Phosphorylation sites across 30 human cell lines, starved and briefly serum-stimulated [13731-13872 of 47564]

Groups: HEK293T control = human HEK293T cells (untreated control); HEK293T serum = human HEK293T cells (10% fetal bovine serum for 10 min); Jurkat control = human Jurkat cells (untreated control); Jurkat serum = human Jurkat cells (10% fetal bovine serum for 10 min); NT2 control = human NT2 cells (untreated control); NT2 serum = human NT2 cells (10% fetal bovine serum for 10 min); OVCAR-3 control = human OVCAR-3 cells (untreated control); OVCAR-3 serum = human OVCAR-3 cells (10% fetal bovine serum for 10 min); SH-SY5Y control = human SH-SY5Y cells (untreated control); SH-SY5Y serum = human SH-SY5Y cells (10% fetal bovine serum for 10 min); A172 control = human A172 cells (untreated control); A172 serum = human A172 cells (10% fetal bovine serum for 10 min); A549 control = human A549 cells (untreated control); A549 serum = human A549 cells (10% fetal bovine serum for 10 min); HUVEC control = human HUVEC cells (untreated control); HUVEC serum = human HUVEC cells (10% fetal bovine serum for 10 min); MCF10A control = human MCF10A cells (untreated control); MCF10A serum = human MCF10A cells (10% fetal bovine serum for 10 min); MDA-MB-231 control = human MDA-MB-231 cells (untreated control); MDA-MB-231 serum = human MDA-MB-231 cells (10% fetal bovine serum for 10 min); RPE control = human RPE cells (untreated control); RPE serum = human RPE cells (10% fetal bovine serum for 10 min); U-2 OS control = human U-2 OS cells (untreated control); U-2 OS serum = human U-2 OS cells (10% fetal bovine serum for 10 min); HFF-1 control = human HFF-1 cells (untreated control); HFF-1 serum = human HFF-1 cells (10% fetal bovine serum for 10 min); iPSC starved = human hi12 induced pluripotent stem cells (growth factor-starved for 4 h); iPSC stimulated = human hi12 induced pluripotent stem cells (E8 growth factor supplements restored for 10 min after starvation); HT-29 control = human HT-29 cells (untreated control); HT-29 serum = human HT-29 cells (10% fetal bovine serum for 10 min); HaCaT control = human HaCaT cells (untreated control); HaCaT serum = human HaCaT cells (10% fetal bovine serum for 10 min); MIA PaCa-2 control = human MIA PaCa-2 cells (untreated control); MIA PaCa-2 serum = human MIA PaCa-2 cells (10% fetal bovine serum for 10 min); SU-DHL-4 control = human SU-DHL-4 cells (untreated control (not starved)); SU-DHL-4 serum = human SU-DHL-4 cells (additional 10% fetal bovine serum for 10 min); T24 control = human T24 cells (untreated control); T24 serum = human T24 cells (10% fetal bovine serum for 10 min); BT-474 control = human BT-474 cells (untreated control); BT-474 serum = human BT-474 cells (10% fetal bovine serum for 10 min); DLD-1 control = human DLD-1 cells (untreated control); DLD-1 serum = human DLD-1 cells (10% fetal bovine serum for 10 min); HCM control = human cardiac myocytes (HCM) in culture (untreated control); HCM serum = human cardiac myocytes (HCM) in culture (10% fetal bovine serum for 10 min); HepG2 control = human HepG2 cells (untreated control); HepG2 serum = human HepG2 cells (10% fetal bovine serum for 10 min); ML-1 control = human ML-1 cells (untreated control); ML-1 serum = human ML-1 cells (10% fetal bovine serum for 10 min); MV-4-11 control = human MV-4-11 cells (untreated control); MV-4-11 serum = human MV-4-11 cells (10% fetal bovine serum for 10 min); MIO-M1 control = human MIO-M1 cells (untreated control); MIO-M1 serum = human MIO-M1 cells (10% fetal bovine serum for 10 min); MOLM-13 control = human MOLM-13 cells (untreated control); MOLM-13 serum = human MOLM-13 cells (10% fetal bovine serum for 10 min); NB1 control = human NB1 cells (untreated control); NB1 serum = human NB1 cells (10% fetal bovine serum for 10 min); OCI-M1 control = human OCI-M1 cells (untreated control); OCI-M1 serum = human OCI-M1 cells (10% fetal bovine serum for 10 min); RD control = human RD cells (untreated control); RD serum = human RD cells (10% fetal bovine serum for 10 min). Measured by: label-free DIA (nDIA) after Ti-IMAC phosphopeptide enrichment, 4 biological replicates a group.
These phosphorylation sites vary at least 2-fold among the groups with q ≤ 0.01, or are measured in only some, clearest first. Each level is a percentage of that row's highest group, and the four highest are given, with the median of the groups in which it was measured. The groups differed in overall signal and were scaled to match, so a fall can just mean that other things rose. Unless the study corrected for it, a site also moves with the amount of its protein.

gene name,site,accession,levels
CWF19L2,S372,Q2TBE0,"SU-DHL-4 serum (100), iPSC stimulated (67), MV-4-11 control (58), MOLM-13 control (56), median of 44 (18)"
UBAP1,S205,Q9NZ09,"OVCAR-3 serum (100), Jurkat control (99), Jurkat serum (83), MV-4-11 serum (69), median of 36 (7)"
SVIP,S46,Q8NHG7,"HCM control (100), HCM serum (56), MIO-M1 serum (34), MDA-MB-231 control (34), median of 46 (12)"
SOWAHB,S742,A6NEL2,"HT-29 control (100), HT-29 serum (96), DLD-1 control (26), DLD-1 serum (24), median of 14 (11)"
PLEKHA5,T460,Q9HAU0,"NT2 control (100), NT2 serum (64), T24 control (52), MCF10A control (41), median of 36 (12)"
BCR,T693,P11274,"Jurkat serum (100), Jurkat control (100), iPSC stimulated (73), iPSC starved (63), median of 30 (18)"
GTF2I,S831,P78347,"SU-DHL-4 serum (100), iPSC stimulated (84), iPSC starved (77), SH-SY5Y serum (45), median of 26 (26)"
PLEKHA5,S140,Q9HAU0,"MDA-MB-231 control (100), NT2 serum (82), NT2 control (65), MDA-MB-231 serum (60), median of 54 (8)"
SERBP1,S219,Q8NC51,"OCI-M1 serum (100), HEK293T serum (94), OVCAR-3 serum (88), OCI-M1 control (81), median of 58 (15)"
MAP1S,S731,Q66K74,"MV-4-11 serum (100), MV-4-11 control (94), HUVEC control (69), HCM control (67), median of 60 (18)"
DNAJA1,S340,P31689,"SU-DHL-4 control (100), HUVEC control (97), HUVEC serum (89), SU-DHL-4 serum (89), median of 50 (20)"
ARMC9,T655,Q7Z3E5,"RD serum (100), RD control (86), HCM serum (60), ML-1 serum (59), median of 36 (11)"
OGFR,T641,Q9NZT2,"MDA-MB-231 serum (100), MDA-MB-231 control (76), Jurkat serum (66), U-2 OS serum (62), median of 54 (25)"
GOLGA3,S385,Q08378,"HFF-1 control (100), MCF10A control (62), MCF10A serum (48), BT-474 control (46), median of 58 (15)"
PALS1,S25,Q8N3R9,"OVCAR-3 serum (100), OVCAR-3 control (83), T24 serum (45), HaCaT control (44), median of 34 (6)"
NCKAP5L,S477,Q9HCH0,"OVCAR-3 control (100), MIO-M1 control (99), HFF-1 control (90), NT2 control (83), median of 60 (31)"
CDH6,S786,P55285,"OVCAR-3 serum (100), OVCAR-3 control (66), RPE control (3), ML-1 control (1), median of 20 (<1)"
CASP8AP2,S1448,Q9UKL3,"MOLM-13 serum (100), MOLM-13 control (96), MV-4-11 serum (72), SU-DHL-4 control (64), median of 40 (11)"
CSPP1,S527,Q1MSJ5,"MOLM-13 control (100), Jurkat control (96), OCI-M1 serum (95), DLD-1 serum (86), median of 60 (15)"
KIF1B,S1057,O60333,"HT-29 control (100), HT-29 serum (98), HepG2 control (87), HUVEC control (86), median of 58 (40)"
RBM12B,S591,Q8IXT5,"OCI-M1 serum (100), OCI-M1 control (91), SU-DHL-4 serum (66), MOLM-13 serum (61), median of 60 (19)"
TSC2,Y407,P49815,"BT-474 control (100), BT-474 serum (66), MOLM-13 control (37), MV-4-11 serum (24), median of 20 (5)"
GTPBP6,S43,O43824,"ML-1 serum (100), MIA PaCa-2 serum (99), ML-1 control (99), MIA PaCa-2 control (96), median of 56 (21)"
TTC28,S2224,Q96AY4,"HFF-1 serum (100), HCM serum (90), HCM control (56), HUVEC serum (52), median of 46 (15)"
CENPE,S2651,Q02224,"MIO-M1 serum (100), U-2 OS serum (57), MCF10A serum (47), OVCAR-3 serum (43), median of 48 (14)"
MAP2K6,S207,P52564,"MCF10A serum (100), HepG2 serum (75), MCF10A control (61), HepG2 control (61), median of 60 (21)"
DYNC1LI1,S487,Q9Y6G9,"OVCAR-3 control (100), OVCAR-3 serum (97), MDA-MB-231 control (60), MDA-MB-231 serum (58), median of 60 (14)"
DIP2A,T155,Q14689,"HFF-1 control (100), HCM control (87), MIO-M1 control (74), RPE control (62), median of 42 (24)"
AKT1,Y474,P31749,"HFF-1 serum (100), MIO-M1 serum (32), A172 serum (19), HEK293T control (16), median of 30 (3)"
ARHGEF18,S71,Q6ZSZ5,"MV-4-11 serum (100), MV-4-11 control (95), SU-DHL-4 serum (63), MOLM-13 control (59), median of 10 (40)"
PNN,S413,Q9H307,"Jurkat serum (100), SU-DHL-4 serum (90), Jurkat control (81), SH-SY5Y serum (79), median of 60 (45)"
ARHGAP1,S35,Q07960,"OCI-M1 serum (100), MV-4-11 control (91), OCI-M1 control (85), MV-4-11 serum (67), median of 30 (26)"
INPP5F,S1103,Q9Y2H2,"A172 control (100), A172 serum (97), NB1 serum (83), NB1 control (82), median of 60 (25)"
PABPC4,S319,Q13310,"OCI-M1 serum (100), OCI-M1 control (93), SU-DHL-4 control (87), SU-DHL-4 serum (72), median of 16 (34)"
KTN1,T153,Q86UP2,"T24 control (100), T24 serum (66), HaCaT control (64), SH-SY5Y control (53), median of 60 (10)"
COIL,T456,P38432,"OVCAR-3 control (100), OVCAR-3 serum (94), OCI-M1 serum (87), OCI-M1 control (80), median of 50 (12)"
FRMD6,S522,Q96NE9,"HFF-1 control (100), MCF10A control (83), HCM control (77), RPE control (60), median of 30 (13)"
SAP130,S442,Q9H0E3,"SU-DHL-4 control (100), SU-DHL-4 serum (92), T24 control (63), NT2 control (53), median of 58 (31)"
ARFGEF2,S1511,Q9Y6D5,"HepG2 control (100), BT-474 control (100), HepG2 serum (79), BT-474 serum (79), median of 60 (15)"
DSN1,S81,Q9H410,"NT2 control (100), SH-SY5Y control (98), A549 serum (95), A549 control (94), median of 60 (52)"
SMTN,S341,P53814,"T24 control (100), MDA-MB-231 serum (80), U-2 OS control (76), T24 serum (70), median of 38 (21)"
CCDC86,Y164,Q9H6F5,"OCI-M1 serum (100), OCI-M1 control (97), HepG2 control (94), HepG2 serum (94), median of 60 (35)"
HDGFL2,S454,Q7Z4V5,"T24 serum (100), HCM serum (67), MIA PaCa-2 serum (67), RD serum (54), median of 58 (18)"
DCTN4,S196,Q9UJW0,"HCM serum (100), HFF-1 serum (95), ML-1 serum (72), RPE serum (44), median of 56 (11)"
RAB11FIP1,S156,Q6WKZ4,"HFF-1 control (100), HFF-1 serum (81), ML-1 control (73), ML-1 serum (66), median of 60 (28)"
NACA,S2054,E9PAV3,"Jurkat serum (100), iPSC starved (94), Jurkat control (91), OVCAR-3 control (76), median of 46 (25)"
WIZ,S1127,O95785,"BT-474 serum (100), RPE serum (67), HCM serum (56), HFF-1 serum (56), median of 60 (18)"
TASOR,T819,Q9UK61,"SU-DHL-4 control (100), MOLM-13 serum (98), HEK293T control (98), HEK293T serum (97), median of 56 (30)"
ZFYVE16,S142,Q7Z3T8,"Jurkat control (100), Jurkat serum (84), RD control (62), DLD-1 control (52), median of 44 (23)"
SENP6,S919,Q9GZR1,"MIA PaCa-2 serum (100), MIA PaCa-2 control (97), Jurkat control (60), SU-DHL-4 serum (57), median of 50 (14)"
MAP7D1,S366,Q3KQU3,"HCM control (100), HUVEC control (66), HUVEC serum (55), HCM serum (52), median of 60 (19)"
CAPN1,S474,P07384,"HT-29 serum (100), HT-29 control (59), BT-474 control (49), MCF10A control (33), median of 28 (11)"
SRGAP2,S427,O75044,"MCF10A control (100), MCF10A serum (76), HFF-1 control (51), HT-29 control (49), median of 60 (23)"
PHF14,T287,O94880,"SH-SY5Y serum (100), U-2 OS serum (87), A172 serum (80), A549 serum (56), median of 42 (15)"
PARD3,Y489,Q8TEW0,"A549 control (100), A549 serum (98), HepG2 serum (81), HepG2 control (80), median of 40 (21)"
RRP1B,S732,Q14684,"NT2 control (100), NT2 serum (80), Jurkat control (67), Jurkat serum (58), median of 60 (18)"
NUP153,S619,P49790,"Jurkat serum (100), OVCAR-3 control (83), Jurkat control (78), OVCAR-3 serum (77), median of 46 (14)"
CFAP97,S218,Q9P2B7,"SH-SY5Y control (100), SH-SY5Y serum (86), Jurkat control (85), Jurkat serum (85), median of 58 (25)"
CRAMP1,S1201,Q96RY5,"HUVEC serum (100), HEK293T serum (92), NB1 serum (92), iPSC stimulated (66), median of 60 (19)"
FAT1,Y154,Q14517,"ML-1 serum (100), HFF-1 control (66), HFF-1 serum (59), iPSC stimulated (31), median of 40 (11)"
CRYBG1,S427,Q9Y4K1,"MCF10A serum (100), MCF10A control (66), HaCaT serum (30), DLD-1 serum (17), median of 20 (5)"
DENND4C,S1184,Q5VZ89,"HFF-1 serum (100), DLD-1 serum (73), HUVEC control (70), HUVEC serum (68), median of 58 (21)"
ARAP3,T1369,Q8WWN8,"HUVEC serum (100), HUVEC control (76), MCF10A serum (56), MCF10A control (20), median of 20 (8)"
AHNAK,S521,Q09666,"HFF-1 serum (100), MIO-M1 serum (64), OVCAR-3 control (35), ML-1 serum (31), median of 24 (4)"
PBRM1,S934,Q86U86,"SH-SY5Y serum (100), SU-DHL-4 control (95), SU-DHL-4 serum (88), SH-SY5Y control (85), median of 50 (14)"
UFD1,S245,Q92890,"OVCAR-3 control (100), OVCAR-3 serum (84), OCI-M1 control (49), Jurkat control (49), median of 44 (16)"
SPTBN1,S2161,Q01082,"HepG2 control (100), DLD-1 control (85), U-2 OS serum (70), DLD-1 serum (62), median of 28 (28)"
NR3C1,S45,P04150,"T24 control (100), MV-4-11 control (82), MV-4-11 serum (75), RD control (68), median of 38 (38)"
ESS2,S446,Q96DF8,"MV-4-11 serum (100), MV-4-11 control (69), SU-DHL-4 control (59), Jurkat control (48), median of 34 (8)"
GAB1,S389,Q13480,"BT-474 serum (100), NB1 control (54), BT-474 control (54), NB1 serum (33), median of 24 (11)"
LNPEP,S80,Q9UIQ6,"ML-1 serum (100), HCM control (86), HCM serum (74), ML-1 control (74), median of 58 (11)"
SNU13,S122,P55769,"SU-DHL-4 control (100), SU-DHL-4 serum (89), HepG2 control (77), HepG2 serum (73), median of 60 (40)"
ACVR2B,S182,Q13705,"NT2 serum (100), iPSC stimulated (96), NT2 control (94), iPSC starved (81), median of 22 (8)"
ENC1,S15,O14682,"DLD-1 serum (100), U-2 OS serum (95), RPE serum (46), HUVEC control (42), median of 30 (12)"
LMNA,S22,P02545,"HFF-1 serum (100), HFF-1 control (86), MCF10A serum (49), MCF10A control (48), median of 56 (18)"
CUX1,S909,P39880,"SH-SY5Y control (100), SH-SY5Y serum (52), SU-DHL-4 control (34), SU-DHL-4 serum (31), median of 12 (13)"
SPECC1L,S832,Q69YQ0,"RPE control (100), ML-1 serum (98), HFF-1 control (95), HCM serum (93), median of 60 (21)"
NCK1,Y105,P16333,"OCI-M1 serum (100), HFF-1 serum (95), HaCaT serum (90), OCI-M1 control (79), median of 58 (21)"
TMEM102,S218,Q8N9M5,"Jurkat control (100), Jurkat serum (100), DLD-1 control (91), DLD-1 serum (91), median of 42 (41)"
ZNF451,S596,Q9Y4E5,"HepG2 serum (100), HepG2 control (87), NT2 control (71), NT2 serum (61), median of 54 (24)"
SSH2,T795,Q76I76,"SU-DHL-4 serum (100), SU-DHL-4 control (79), OVCAR-3 serum (46), OVCAR-3 control (44), median of 60 (17)"
ARHGAP31,S778,Q2M1Z3,"HUVEC control (100), HUVEC serum (95), U-2 OS serum (51), U-2 OS control (47), median of 30 (13)"
CTTNBP2NL,S285,Q9P2B4,"iPSC starved (100), iPSC stimulated (86), U-2 OS serum (80), RD serum (76), median of 54 (34)"
DTX3L,S202,Q8TDB6,"HT-29 serum (100), HT-29 control (93), HFF-1 serum (91), OVCAR-3 serum (80), median of 60 (27)"
PUM1,S75,Q14671,"RD serum (100), RD control (68), NT2 serum (66), iPSC stimulated (59), median of 58 (14)"
RALGPS2,T326,Q86X27,"HFF-1 control (100), MDA-MB-231 control (87), RD control (83), RD serum (75), median of 52 (28)"
GRIP1,S847,Q9Y3R0,"HaCaT control (100), MV-4-11 control (83), MV-4-11 serum (71), MCF10A control (64), median of 28 (21)"
NVL,S211,O15381,"Jurkat control (100), NT2 control (99), HEK293T control (78), HEK293T serum (37), median of 22 (8)"
ZC3H13,S1423,Q5T200,"HepG2 control (100), RD serum (82), RD control (80), BT-474 control (78), median of 22 (39)"
PRRC2A,S198,P48634,"HEK293T control (100), HFF-1 control (58), HEK293T serum (52), HepG2 control (46), median of 46 (9)"
TNK2,Y518,Q07912,"HFF-1 serum (100), HFF-1 control (97), SU-DHL-4 control (76), U-2 OS control (75), median of 54 (17)"
RBM27,S769,Q9P2N5,"MV-4-11 serum (100), MV-4-11 control (94), Jurkat control (93), Jurkat serum (79), median of 50 (14)"
NUP214,S631,P35658,"NB1 serum (100), HCM serum (52), ML-1 serum (39), HFF-1 serum (36), median of 42 (7)"
TRIM56,T442,Q9BRZ2,"A172 serum (100), A172 control (93), OCI-M1 control (74), OCI-M1 serum (71), median of 58 (34)"
DHX36,S161,Q9H2U1,"U-2 OS serum (100), OVCAR-3 serum (76), A549 serum (70), MCF10A serum (66), median of 22 (17)"
ANKRD17,S2042,O75179,"NT2 control (100), SH-SY5Y serum (100), SH-SY5Y control (96), HEK293T control (91), median of 12 (61)"
TBC1D22B,S116,Q9NU19,"HCM serum (100), HUVEC serum (78), HCM control (73), U-2 OS serum (60), median of 60 (21)"
ARFGAP1,S150,Q8N6T3,"SH-SY5Y control (100), RPE serum (93), ML-1 serum (93), T24 control (91), median of 60 (26)"
MTMR10,S625,Q9NXD2,"HUVEC serum (100), A549 serum (93), HUVEC control (85), RPE serum (76), median of 50 (16)"
EPHB2,S776,P29323,"HUVEC serum (100), HUVEC control (81), MCF10A serum (51), A549 serum (48), median of 24 (7)"
MYCBP2,S3090,O75592,"SU-DHL-4 control (100), SU-DHL-4 serum (90), MV-4-11 serum (46), MV-4-11 control (27), median of 60 (5)"
MPLKIP,T10,Q8TAP9,"MCF10A control (100), MCF10A serum (96), SU-DHL-4 control (82), MIO-M1 control (74), median of 54 (19)"
CBFA2T2,S85,O43439,"T24 control (100), SH-SY5Y control (97), HT-29 serum (85), NB1 serum (84), median of 42 (12)"
STX10,S2,O60499,"HCM control (100), HEK293T control (93), DLD-1 control (86), MIA PaCa-2 control (74), median of 56 (21)"
PARP4,S1288,Q9UKK3,"HaCaT serum (100), HT-29 serum (64), HT-29 control (47), HaCaT control (44), median of 38 (11)"
MASTL,T696,Q96GX5,"iPSC stimulated (100), iPSC starved (72), DLD-1 serum (53), DLD-1 control (37), median of 16 (16)"
ELF1,S432,P32519,"MV-4-11 serum (100), MV-4-11 control (94), MOLM-13 serum (93), MOLM-13 control (87), median of 58 (8)"
PDZD2,S2224,O15018,"NB1 serum (100), MCF10A serum (66), BT-474 control (38), MIO-M1 serum (29), median of 22 (8)"
KIF1B,S1054,O60333,"OVCAR-3 control (100), OVCAR-3 serum (63), A549 control (62), RPE control (57), median of 22 (16)"
PIK3R5,S507,Q8WYR1,"MV-4-11 serum (100), MV-4-11 control (98), MOLM-13 control (40), MOLM-13 serum (38), median of 8 (22)"
MAP4,S876,P27816,"HCM control (100), HCM serum (95), HFF-1 control (83), MIO-M1 serum (78), median of 42 (34)"
TCOF1,S503,Q13428,"HaCaT control (100), iPSC starved (97), T24 control (94), U-2 OS control (86), median of 60 (35)"
PRICKLE2,S543,Q7Z3G6,"HFF-1 serum (100), A549 control (96), A549 serum (94), A172 control (58), median of 24 (30)"
SNAP23,S20,O00161,"HUVEC serum (100), HUVEC control (97), HepG2 control (65), HepG2 serum (60), median of 58 (13)"
BRCA1,S1613,P38398,"NT2 serum (100), NT2 control (85), MDA-MB-231 control (57), MV-4-11 serum (57), median of 40 (28)"
AIDA,S162,Q96BJ3,"HCM control (100), HCM serum (92), HFF-1 serum (91), HFF-1 control (90), median of 60 (14)"
LRWD1,S259,Q9UFC0,"HepG2 serum (100), HepG2 control (97), SH-SY5Y control (96), MOLM-13 control (95), median of 60 (54)"
HSPH1,T815,Q92598,"HaCaT control (100), MOLM-13 control (83), MOLM-13 serum (70), HaCaT serum (65), median of 46 (25)"
BICRA,T921,Q9NZM4,"iPSC starved (100), SU-DHL-4 serum (66), SH-SY5Y control (61), RD control (53), median of 28 (17)"
AP3D1,S658,O14617,"MIA PaCa-2 serum (100), HaCaT serum (83), MCF10A serum (80), SU-DHL-4 serum (63), median of 60 (12)"
RAB38,S187,P57729,"OCI-M1 serum (100), OCI-M1 control (95), iPSC stimulated (4), HFF-1 serum (4), median of 16 (1)"
SYT7,T58,O43581,"BT-474 serum (100), BT-474 control (87), HT-29 serum (45), HT-29 control (39), median of 20 (11)"
STXBP5,S759,Q5T5C0,"HFF-1 serum (100), HFF-1 control (89), OCI-M1 serum (69), MCF10A control (67), median of 60 (17)"
VEZF1,S518,Q14119,"RPE serum (100), U-2 OS serum (88), HFF-1 serum (76), T24 serum (75), median of 60 (14)"
AMOTL2,S602,Q9Y2J4,"OVCAR-3 control (100), HFF-1 control (95), MIA PaCa-2 serum (90), MIA PaCa-2 control (88), median of 48 (32)"
ESPL1,S1545,Q14674,"OVCAR-3 control (100), OVCAR-3 serum (81), iPSC starved (62), iPSC stimulated (44), median of 48 (22)"
VPS26B,T325,Q4G0F5,"NB1 serum (100), NB1 control (83), HCM control (75), HCM serum (53), median of 58 (13)"
WASHC2A,S1114,Q641Q2,"DLD-1 serum (100), HCM serum (68), DLD-1 control (66), MIO-M1 control (65), median of 58 (24)"
PPM1F,S454,P49593,"MDA-MB-231 control (100), MDA-MB-231 serum (97), HEK293T control (55), HEK293T serum (46), median of 46 (15)"
RICTOR,S1577,Q6R327,"OCI-M1 control (100), OCI-M1 serum (88), A549 control (77), HT-29 control (74), median of 52 (24)"
MSI1,S12,O43347,"NT2 control (100), NT2 serum (95), SH-SY5Y control (76), HEK293T control (65), median of 20 (31)"
RANBP2,S1613,P49792,"RD control (100), RD serum (67), MOLM-13 control (54), NT2 serum (36), median of 44 (7)"
ZNF629,S761,Q9UEG4,"SH-SY5Y control (100), SH-SY5Y serum (92), NT2 control (54), T24 control (49), median of 38 (14)"
SHROOM3,S664,Q8TF72,"DLD-1 serum (100), DLD-1 control (97), BT-474 serum (73), BT-474 control (72), median of 48 (22)"
ELFN2,S619,Q5R3F8,"ML-1 serum (100), U-2 OS serum (86), ML-1 control (84), U-2 OS control (77), median of 36 (19)"
ZC3H7B,S391,Q9UGR2,"HCM control (100), ML-1 serum (92), ML-1 control (86), HCM serum (84), median of 52 (25)"
RAB11FIP5,S244,Q9BXF6,"HFF-1 serum (100), RPE serum (77), HFF-1 control (66), MDA-MB-231 serum (63), median of 16 (46)"
RFTN1,S175,Q14699,"SU-DHL-4 serum (100), SU-DHL-4 control (90), HFF-1 control (37), HFF-1 serum (33), median of 22 (8)"
VRK3,S71,Q8IV63,"MV-4-11 serum (100), MV-4-11 control (93), OCI-M1 serum (74), MOLM-13 serum (73), median of 46 (19)"
SASH1,S813,O94885,"HUVEC control (100), HUVEC serum (80), HCM control (62), HFF-1 control (55), median of 54 (15)"
TCOF1,T983,Q13428,"DLD-1 control (100), iPSC starved (88), DLD-1 serum (87), MIA PaCa-2 control (60), median of 60 (31)"
ELFN2,S644,Q5R3F8,"ML-1 control (100), HaCaT control (66), HaCaT serum (42), ML-1 serum (32), median of 26 (3)"